# Protein distribution across lysate, microsomes and SEC61β-immunoisolated ER membranes from human HEK293T cells (1 to 223 of 2901)

HEK293T cells expressing a cleavable, epitope-tagged SEC61β were homogenised. Crude microsomes were collected by differential centrifugation, and ER-derived vesicles were then immunoisolated from them through the tag. SEC61β is a subunit of the Sec61 translocon and concentrates in ER sheets, so this isolate should represent mainly the sheet, or rough, subdomain. Each protein is followed from whole lysate through microsomes to the final ER isolate.

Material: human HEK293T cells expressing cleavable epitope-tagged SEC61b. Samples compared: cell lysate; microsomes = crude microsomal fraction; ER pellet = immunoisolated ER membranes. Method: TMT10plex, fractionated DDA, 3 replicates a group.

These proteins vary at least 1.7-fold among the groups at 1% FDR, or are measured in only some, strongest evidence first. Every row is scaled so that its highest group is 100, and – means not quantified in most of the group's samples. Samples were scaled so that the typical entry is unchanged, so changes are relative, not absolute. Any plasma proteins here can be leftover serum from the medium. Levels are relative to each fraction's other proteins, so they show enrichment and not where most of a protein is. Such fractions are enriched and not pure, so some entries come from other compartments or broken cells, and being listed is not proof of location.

gene_name	accession	description	cell lysate	microsomes	ER pellet
TMEM164	Q5U3C3	Transmembrane protein 164	2	7	100
LPCAT3	Q6P1A2	Lysophospholipid acyltransferase 5	3	6	100
SEC61A2	Q9H9S3	Protein transport protein Sec61 subunit alpha isoform 2	3	6	100
MANF	P55145	Mesencephalic astrocyte-derived neurotrophic factor	3	5	100
SEC61A1	P61619	Protein transport protein Sec61 subunit alpha isoform 1	3	7	100
MMGT1	Q8N4V1	ER membrane protein complex subunit 5	1	4	100
HM13	Q8TCT9	Signal peptide peptidase	3	9	100
HACD3	Q9P035	Very-long-chain (3R)-3-hydroxyacyl-CoA dehydratase 3	3	8	100
SLC33A1	O00400	Acetyl-coenzyme A transporter 1	4	8	100
BCAP31	P51572	B-cell receptor-associated protein 31	3	8	100
AGO1	Q9UL18	Protein argonaute-1	5	9	100
CLPTM1	O96005	Putative lipid scramblase CLPTM1	3	9	100
RIPK4	P57078	Receptor-interacting serine/threonine-protein kinase 4	5	8	100
CPT1A	P50416	Carnitine O-palmitoyltransferase 1, liver isoform	7	7	100
IKBIP	Q70UQ0	Inhibitor of nuclear factor kappa-B kinase-interacting protein	3	7	100
VMA21	Q3ZAQ7	Vacuolar ATPase assembly integral membrane protein VMA21	4	10	100
DCBLD2	Q96PD2	Discoidin, CUB and LCCL domain-containing protein 2	5	9	100
ZCCHC3	Q9NUD5	Zinc finger CCHC domain-containing protein 3	5	15	100
ERGIC1	Q969X5	Endoplasmic reticulum-Golgi intermediate compartment protein 1	4	15	100
LMBR1	Q8WVP7	Limb region 1 protein homolog	4	13	100
TMEM33	P57088	Transmembrane protein 33	4	12	100
ERN1	O75460	Serine/threonine-protein kinase/endoribonuclease IRE1	5	10	100
MFSD9	Q8NBP5	Major facilitator superfamily domain-containing protein 9	4	11	100
AGO2	Q9UKV8	Protein argonaute-2	6	11	100
RER1	O15258	Protein RER1	5	17	100
MBOAT2	Q6ZWT7	Membrane-bound glycerophospholipid O-acyltransferase 2	4	11	100
DPM1	O60762	Dolichol-phosphate mannosyltransferase subunit 1	4	11	100
VKORC1	Q9BQB6	Vitamin K epoxide reductase complex subunit 1	4	10	100
RTN3	O95197	Reticulon-3	4	10	100
GPAT3	Q53EU6	Glycerol-3-phosphate acyltransferase 3	4	11	100
RUSF1	Q96GQ5	RUS family member 1	4	13	100
DAD1	P61803	Dolichyl-diphosphooligosaccharide--protein glycosyltransferase subunit DAD1	4	12	100
ITGB1BP1	O14713	Integrin beta-1-binding protein 1	7	9	100
SCD	O00767	Stearoyl-CoA desaturase	5	12	100
TMEM38B	Q9NVV0	Trimeric intracellular cation channel type B	4	11	100
EMC1	Q8N766	ER membrane protein complex subunit 1	5	12	100
LRPAP1	P30533	Alpha-2-macroglobulin receptor-associated protein	4	14	100
SEC63	Q9UGP8	Translocation protein SEC63 homolog	5	12	100
RNF170	Q96K19	E3 ubiquitin-protein ligase RNF170	5	13	100
SIGMAR1	Q99720	Sigma non-opioid intracellular receptor 1	4	9	100
REEP5_bait	REEP5_bait		4	11	100
PTPRK	Q15262	Receptor-type tyrosine-protein phosphatase kappa	5	22	100
RFT1	Q96AA3	Man(5)GlcNAc(2)-PP-dolichol translocation protein RFT1	5	11	100
SLC37A4	O43826	Glucose-6-phosphate exchanger SLC37A4	5	12	100
CLPTM1L	Q96KA5	Lipid scramblase CLPTM1L	4	11	100
GDPD1	Q8N9F7	Lysophospholipase D GDPD1	6	10	100
TMUB2	Q71RG4	Transmembrane and ubiquitin-like domain-containing protein 2	4	12	100
RTN1	Q16799	Reticulon-1	4	12	100
SNX14	Q9Y5W7	Sorting nexin-14	5	16	100
THEM6	Q8WUY1	Protein THEM6	5	10	100
SEC11A	P67812	Signal peptidase complex catalytic subunit SEC11A	4	15	100
AIG1	Q9NVV5	Androgen-induced gene 1 protein	5	14	100
TMED1	Q13445	Transmembrane emp24 domain-containing protein 1	5	19	100
RABL3	Q5HYI8	Rab-like protein 3	7	17	100
TAP1	Q03518	Antigen peptide transporter 1	6	14	100
ZFYVE27	Q5T4F4	Protrudin	5	17	100
TAPT1	Q6NXT6	Transmembrane anterior posterior transformation protein 1 homolog	5	15	100
SYVN1	Q86TM6	E3 ubiquitin-protein ligase synoviolin	6	15	100
PKD2	Q13563	Polycystin-2	6	14	100
UBN2	Q6ZU65	Ubinuclein-2	8	8	100
SSR3	Q9UNL2	Translocon-associated protein subunit gamma	5	13	100
GYG1	P46976	Glycogenin-1	9	86	100
UBXN8	O00124	UBX domain-containing protein 8	4	14	100
AMFR	Q9UKV5	E3 ubiquitin-protein ligase AMFR	5	14	100
GPR180	Q86V85	Integral membrane protein GPR180	6	19	100
TMX2	Q9Y320	Thioredoxin-related transmembrane protein 2	5	17	100
HSD17B12	Q53GQ0	Very-long-chain 3-oxoacyl-CoA reductase	5	15	100
SOAT1	P35610	Sterol O-acyltransferase 1	5	13	100
ALG6	Q9Y672	Dolichyl pyrophosphate Man9GlcNAc2 alpha-1,3-glucosyltransferase	6	13	100
MFSD10	Q14728	Major facilitator superfamily domain-containing protein 10	5	12	100
CANX	P27824	Calnexin	5	13	100
RPN2	P04844	Dolichyl-diphosphooligosaccharide--protein glycosyltransferase subunit 2	5	11	100
EPHX1	P07099	Epoxide hydrolase 1	6	12	100
SPCS2	Q15005	Signal peptidase complex subunit 2	5	12	100
SPCS3	P61009	Signal peptidase complex subunit 3	6	13	100
FRMD6	Q96NE9	FERM domain-containing protein 6	6	16	100
GET1	O00258	Guided entry of tail-anchored proteins factor 1	5	14	100
TMEM245	Q9H330	Transmembrane protein 245	5	13	100
LRRC59	Q96AG4	Leucine-rich repeat-containing protein 59	4	13	100
USE1	Q9NZ43	Vesicle transport protein USE1	5	15	100
PEDS1	A5PLL7	Plasmanylethanolamine desaturase 1	4	17	100
BRI3BP	Q8WY22	BRI3-binding protein	5	10	100
DHCR24	Q15392	Delta(24)-sterol reductase	5	13	100
NSDHL	Q15738	Sterol-4-alpha-carboxylate 3-dehydrogenase, decarboxylating	6	14	100
EMC7	Q9NPA0	Endoplasmic reticulum membrane protein complex subunit 7	5	13	100
LNPK	Q9C0E8	Endoplasmic reticulum junction formation protein lunapark	7	17	100
YIPF5	Q969M3	Protein YIPF5	5	19	100
BCAP29	Q9UHQ4	B-cell receptor-associated protein 29	5	14	100
RPN1	P04843	Dolichyl-diphosphooligosaccharide--protein glycosyltransferase subunit 1	5	14	100
SLC66A2	Q8N2U9	Solute carrier family 66 member 2	6	15	100
HMOX2	P30519	Heme oxygenase 2	6	14	100
CYBA	P13498	Cytochrome b-245 light chain	7	15	100
EMC4	Q5J8M3	ER membrane protein complex subunit 4	5	15	100
SGPL1	O95470	Sphingosine-1-phosphate lyase 1	6	18	100
TMEM109	Q9BVC6	Voltage-gated monoatomic cation channel TMEM109	5	11	100
MTIF2	P46199	Translation initiation factor IF-2, mitochondrial	6	15	100
WLS	Q5T9L3	Protein wntless homolog	6	12	100
TRAM1	Q15629	Translocating chain-associated membrane protein 1	6	15	100
ERLIN2	O94905	Erlin-2	6	15	100
TMEM41B	Q5BJD5	Transmembrane protein 41B	6	12	100
HACD2	Q6Y1H2	Very-long-chain (3R)-3-hydroxyacyl-CoA dehydratase 2	6	19	100
SCD5	Q86SK9	Stearoyl-CoA desaturase 5	7	18	100
ENDOD1	O94919	Endonuclease domain-containing 1 protein	5	16	100
FDFT1	P37268	Squalene synthase	7	14	100
NBAS	A2RRP1	NBAS subunit of NRZ tethering complex	7	17	100
TMEM128	Q5BJH2	Transmembrane protein 128	5	11	100
LMAN1	P49257	Protein ERGIC-53	7	25	100
SDF2L1	Q9HCN8	Stromal cell-derived factor 2-like protein 1	6	18	100
ATF6	P18850	Cyclic AMP-dependent transcription factor ATF-6 alpha	5	16	100
TOR1A	O14656	Torsin-1A	6	16	100
SELENOS	Q9BQE4	Selenoprotein S	5	13	100
MBOAT7	Q96N66	Membrane-bound acylglycerophosphatidylinositol O-acyltransferase MBOAT7	6	17	100
TMCO1	Q9UM00	Calcium load-activated calcium channel	6	14	100
SLC30A7	Q8NEW0	Zinc transporter 7	7	18	100
RDH11	Q8TC12	Retinol dehydrogenase 11	6	15	100
PRKCSH	P14314	Glucosidase 2 subunit beta	6	17	100
CERS6	Q6ZMG9	Ceramide synthase 6	6	15	100
CAMLG	P49069	Guided entry of tail-anchored proteins factor CAMLG	6	14	100
DHDDS	Q86SQ9	Dehydrodolichyl diphosphate synthase complex subunit DHDDS	6	13	100
RPL31	P62899	Large ribosomal subunit protein eL31	15	100	6
PRXL2A	Q9BRX8	Peroxiredoxin-like 2A	6	14	100
CDS2	O95674	Phosphatidate cytidylyltransferase 2	7	14	100
SACM1L	Q9NTJ5	Phosphatidylinositol-3-phosphatase SAC1	6	18	100
CCDC47	Q96A33	PAT complex subunit CCDC47	6	15	100
SDF2	Q99470	Stromal cell-derived factor 2	7	19	100
SNX13	Q9Y5W8	Sorting nexin-13	6	21	100
VAPB	O95292	Vesicle-associated membrane protein-associated protein B/C	6	17	100
PDIA3	P30101	Protein disulfide-isomerase A3	6	15	100
ERLIN1	O75477	Erlin-1	6	17	100
TMX1	Q9H3N1	Thioredoxin-related transmembrane protein 1	6	15	100
EIF2AK3	Q9NZJ5	Eukaryotic translation initiation factor 2-alpha kinase 3	6	17	100
TMED5	Q9Y3A6	Transmembrane emp24 domain-containing protein 5	7	23	100
TMEM259	Q4ZIN3	Membralin	7	14	100
PIGU	Q9H490	GPI-anchor transamidase component PIGU	6	13	100
ZMPSTE24	O75844	CAAX prenyl protease 1 homolog	6	14	100
ILVBL	A1L0T0	2-hydroxyacyl-CoA lyase 2	8	18	100
NCL	P19338	Nucleolin	14	100	5
CALR	P27797	Calreticulin	6	19	100
ERAP1	Q9NZ08	Endoplasmic reticulum aminopeptidase 1	6	18	100
ABHD12	Q8N2K0	Lysophosphatidylserine lipase ABHD12	6	16	100
BLTP2	Q14667	Bridge-like lipid transfer protein family member 2	8	22	100
HLA-DRB1	P01911	HLA class II histocompatibility antigen, DRB1 beta chain	6	14	100
SPTLC2	O15270	Serine palmitoyltransferase 2	7	15	100
SPARC	P09486	SPARC	7	16	100
HMGCR	P04035	3-hydroxy-3-methylglutaryl-coenzyme A reductase	6	14	100
EMC10	Q5UCC4	ER membrane protein complex subunit 10	5	12	100
TXNDC5	Q8NBS9	Thioredoxin domain-containing protein 5	7	16	100
DHCR7	Q9UBM7	7-dehydrocholesterol reductase	8	14	100
TMUB1	Q9BVT8	Transmembrane and ubiquitin-like domain-containing protein 1	8	18	100
SLC27A4	Q6P1M0	Long-chain fatty acid transport protein 4	6	16	100
CHP1	Q99653	Calcineurin B homologous protein 1	7	18	100
STX18	Q9P2W9	Syntaxin-18	6	18	100
TMEM131	Q92545	Transmembrane protein 131	7	19	100
TUT7	Q5VYS8	Terminal uridylyltransferase 7	7	17	100
FAM241A	Q8N8J7	Uncharacterized protein FAM241A	6	15	100
PBXIP1	Q96AQ6	Pre-B-cell leukemia transcription factor-interacting protein 1	6	22	100
FKBP7	Q9Y680	Peptidyl-prolyl cis-trans isomerase FKBP7	7	18	100
SCARA3	Q6AZY7	Scavenger receptor class A member 3	9	25	100
RPL37	P61927	Large ribosomal subunit protein eL37	13	100	4
FNDC3A	Q9Y2H6	Fibronectin type-III domain-containing protein 3A	7	16	100
PPIB	P23284	Peptidyl-prolyl cis-trans isomerase B	6	20	100
ATP13A1	Q9HD20	Endoplasmic reticulum transmembrane helix translocase	7	16	100
GPX8	Q8TED1	Probable glutathione peroxidase 8	6	16	100
CYB5A	P00167	Cytochrome b5	7	18	100
PNPLA6	Q8IY17	Patatin-like phospholipase domain-containing protein 6	7	20	100
PTDSS2	Q9BVG9	Phosphatidylserine synthase 2	7	16	100
GRAMD4	Q6IC98	GRAM domain-containing protein 4	7	21	100
ALG1	Q9BT22	Chitobiosyldiphosphodolichol beta-mannosyltransferase	6	15	100
AGPAT1	Q99943	1-acyl-sn-glycerol-3-phosphate acyltransferase alpha	7	26	100
EMC8	O43402	ER membrane protein complex subunit 8	7	16	100
DNAJB12	Q9NXW2	DnaJ homolog subfamily B member 12	6	16	100
CYP2S1	Q96SQ9	Cytochrome P450 2S1	7	19	100
AGPAT2	O15120	1-acyl-sn-glycerol-3-phosphate acyltransferase beta	8	16	100
TECR	Q9NZ01	Very-long-chain enoyl-CoA reductase	8	15	100
APMAP	Q9HDC9	Adipocyte plasma membrane-associated protein	7	15	100
ESYT1	Q9BSJ8	Extended synaptotagmin-1	7	23	100
PDIA6	Q15084	Protein disulfide-isomerase A6	7	18	100
REEP2	Q9BRK0	Receptor expression-enhancing protein 2	8	18	100
HLA-E	P13747	HLA class I histocompatibility antigen, alpha chain E	7	17	100
RTTN	Q86VV8	Rotatin	9	100	2
ATP2A2	P16615	Sarcoplasmic/endoplasmic reticulum calcium ATPase 2	7	18	100
HYOU1	Q9Y4L1	Hypoxia up-regulated protein 1	7	17	100
MYDGF	Q969H8	Myeloid-derived growth factor	7	17	100
TMCC3	Q9ULS5	Transmembrane and coiled-coil domain protein 3	8	19	100
GPAT4	Q86UL3	Glycerol-3-phosphate acyltransferase 4	8	17	100
EMD	P50402	Emerin	7	16	100
PDZD8	Q8NEN9	PDZ domain-containing protein 8	7	23	100
MOSPD2	Q8NHP6	Motile sperm domain-containing protein 2	8	16	100
PDIA4	P13667	Protein disulfide-isomerase A4	7	18	100
RPS3A	P61247	Small ribosomal subunit protein eS1	15	100	7
BNIP1	Q12981	Vesicle transport protein SEC20	7	14	100
EEF1E1	O43324	Eukaryotic translation elongation factor 1 epsilon-1	10	17	100
PFKFB2	O60825	6-phosphofructo-2-kinase/fructose-2,6-bisphosphatase 2	8	17	100
PTDSS1	P48651	Phosphatidylserine synthase 1	7	17	100
STBD1	O95210	Starch-binding domain-containing protein 1	8	27	100
PCYOX1	Q9UHG3	Prenylcysteine oxidase 1	7	17	100
POMGNT2	Q8NAT1	Protein O-linked-mannose beta-1,4-N-acetylglucosaminyltransferase 2	7	16	100
B3GLCT	Q6Y288	Beta-1,3-glucosyltransferase	6	18	100
MAP4K3	Q8IVH8	Mitogen-activated protein kinase kinase kinase kinase 3	74	100	5
SRPRB	Q9Y5M8	Signal recognition particle receptor subunit beta	6	13	100
XXYLT1	Q8NBI6	Xyloside xylosyltransferase 1	7	24	100
INPP5K	Q9BT40	Inositol polyphosphate 5-phosphatase K	6	24	100
P4HB	P07237	Protein disulfide-isomerase	7	17	100
MPDU1	O75352	Mannose-P-dolichol utilization defect 1 protein	6	15	100
PPIC	P45877	Peptidyl-prolyl cis-trans isomerase C	7	20	100
DPY19L4	Q7Z388	Probable C-mannosyltransferase DPY19L4	6	14	100
MAGT1	Q9H0U3	Dolichyl-diphosphooligosaccharide--protein glycosyltransferase subunit MAGT1	7	15	100
TEX2	Q8IWB9	Testis-expressed protein 2	6	19	100
FUT8	Q9BYC5	Alpha-(1,6)-fucosyltransferase	9	19	100
HERPUD1	Q15011	Homocysteine-responsive endoplasmic reticulum-resident ubiquitin-like domain member 1 protein	9	21	100
LEMD2	Q8NC56	LEM domain-containing protein 2	7	14	100
TMX4	Q9H1E5	Thioredoxin-related transmembrane protein 4	8	19	100
DNAJC10	Q8IXB1	DnaJ homolog subfamily C member 10	7	20	100
ATL2	Q8NHH9	Atlastin-2	6	19	100
NOMO1	Q15155	BOS complex subunit NOMO1	6	17	100
LPCAT1	Q8NF37	Lysophosphatidylcholine acyltransferase 1	6	18	100
TOR1B	O14657	Torsin-1B	9	16	100
GOLGA4	Q13439	Golgin subfamily A member 4	10	10	100
HSD17B11	Q8NBQ5	Estradiol 17-beta-dehydrogenase 11	8	17	100
POR	P16435	NADPH--cytochrome P450 reductase	8	18	100
RPL37A	P61513	Large ribosomal subunit protein eL43	9	100	5
ITPRIP	Q8IWB1	Inositol 1,4,5-trisphosphate receptor-interacting protein	8	15	100
STX5	Q13190	Syntaxin-5	8	23	100

Proteins that peak in the immunoisolated vesicles are mostly ER-resident membrane proteins: Sec61 alpha subunits, signal peptide peptidase (HM13), BCAP31, the EMC subunit MMGT1, lipid-modifying enzymes such as LPCAT3, MBOAT2 and HACD3, IRE1 (ERN1) and reticulon-3. Argonaute proteins AGO1 and AGO2 also peak there, in line with their reported association with rough ER membranes. The isolate is an affinity purification, so weakly bound or co-purifying material from other compartments can persist.